**Protein levels in antibody-producing CHO-K1 cells after a shift from 37 °C to 31 °C**

Chinese hamster ovary cells are the main host for manufacturing therapeutic antibodies, and lowering the culture temperature partway through a run is a common way to slow growth, prolong viability and improve product quality. Here a CHO-K1 line making a monoclonal antibody was grown in serum-free suspension culture, and some flasks were moved from 37 °C to 31 °C two days after seeding. Cells were sampled one and two days after the shift, alongside cultures kept at 37 °C.

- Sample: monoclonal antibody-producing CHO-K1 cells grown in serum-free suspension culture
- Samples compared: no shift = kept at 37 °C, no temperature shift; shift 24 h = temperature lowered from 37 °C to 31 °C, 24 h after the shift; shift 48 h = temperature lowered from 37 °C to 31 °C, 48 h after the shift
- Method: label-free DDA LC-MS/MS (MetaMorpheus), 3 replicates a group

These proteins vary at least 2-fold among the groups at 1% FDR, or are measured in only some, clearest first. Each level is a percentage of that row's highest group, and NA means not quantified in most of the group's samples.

- I79_022666 Antigen KI-67 [G3IFZ0]: no shift = 93, shift 24 h = 100, shift 48 h = 29
- Kpna2 Importin subunit alpha [G3HCT1]: no shift = 100, shift 24 h = 85, shift 48 h = 29
- I79_005894 DNA (cytosine-5)-methyltransferase [G3H6D9]: no shift = 100, shift 24 h = 78, shift 48 h = 41
- Rrm2 Ribonucleoside-diphosphate reductase subunit M2 [G3I2K8]: no shift = 100, shift 24 h = 85, shift 48 h = 30
- I79_017689 DnaJ-like subfamily C member 9 [G3I2P6]: no shift = 100, shift 24 h = 69, shift 48 h = 44
- I79_018788 DNA topoisomerase 2 [G3I5N5]: no shift = 98, shift 24 h = 100, shift 48 h = 35
- I79_023513 Phosphomannomutase [G3II51]: no shift = 41, shift 24 h = 100, shift 48 h = 88
- I79_022973 Heat shock cognate 71 kDa protein [G3IGQ2]: no shift = 100, shift 24 h = 58, shift 48 h = 37
- I79_009935 Elongation factor 1-alpha 1 [G3HH39]: no shift = 100, shift 24 h = 45, shift 48 h = 30
- Eif4a2 Eukaryotic initiation factor 4A-II [G3HYG2]: no shift = 100, shift 24 h = 50, shift 48 h = 38
- Lxn Latexin [G3I519]: no shift = 44, shift 24 h = 73, shift 48 h = 100
- Akr1e2 1,5-anhydro-D-fructose reductase [G3GR83]: no shift = 47, shift 24 h = 70, shift 48 h = 100
- I79_024032 Phosphomannomutase [G3IJJ7]: no shift = 45, shift 24 h = 100, shift 48 h = 83
- Pbk Lymphokine-activated killer T-cell-originated protein kinase [G3HNI7]: no shift = 97, shift 24 h = 100, shift 48 h = 45
- I79_011744 Large ribosomal subunit protein eL27 [G3HM00]: no shift = 100, shift 24 h = 72, shift 48 h = 49
- I79_014532 Sushi, von Willebrand factor type A, EGF and pentraxin domain-containing protein 1 [G3HUC4]: no shift = 100, shift 24 h = 65, shift 48 h = 41
- Cetn3 Centrin-3 [G3HL74]: no shift = 100, shift 24 h = 40, shift 48 h = NA
- H671_1g1910 40S ribosomal protein S12 [G3H682]: no shift = 41, shift 24 h = 49, shift 48 h = 100
- I79_016606 non-specific serine/threonine protein kinase [G3HZU2]: no shift = 100, shift 24 h = 65, shift 48 h = 45
- I79_018102 Thrombomodulin [G3I3T4]: no shift = 47, shift 24 h = 65, shift 48 h = 100
- I79_016847 Transcription factor BTF3 [G3I0G1]: no shift = 100, shift 24 h = 76, shift 48 h = 49
- Tmem59 Transmembrane protein 59 [G3GTM1]: no shift = 50, shift 24 h = 99, shift 48 h = 100
- I79_006548 ATP-binding cassette sub-family A member 5 [G3H850]: no shift = 46, shift 24 h = NA, shift 48 h = 100
- I79_002774 Segment polarity protein dishevelled-like DVL-2 [G3GYA1]: no shift = 100, shift 24 h = 72, shift 48 h = 46
- Abcc5 ATP binding cassette subfamily C member 5 [G3I322]: no shift = 50, shift 24 h = 64, shift 48 h = 100
- H671_1g2333 Glutamine synthetase [G3HLB3]: no shift = 47, shift 24 h = 64, shift 48 h = 100

Cell-cycle and DNA-replication proteins such as Ki-67, ribonucleotide reductase M2, topoisomerase 2, importin alpha-2 and PBK stay high at 37 °C and one day after the shift, then drop to between about a third and a half two days after it, which fits the growth arrest that mild hypothermia causes in CHO cells. Latexin, 1,5-anhydro-D-fructose reductase, thrombomodulin, glutamine synthetase and the transporter ABCC5 instead rise to their highest levels by the second day. The 37 °C cultures were sampled at the same time as the one-day group, so the two-day group is also a day older, and culture age may contribute to its differences.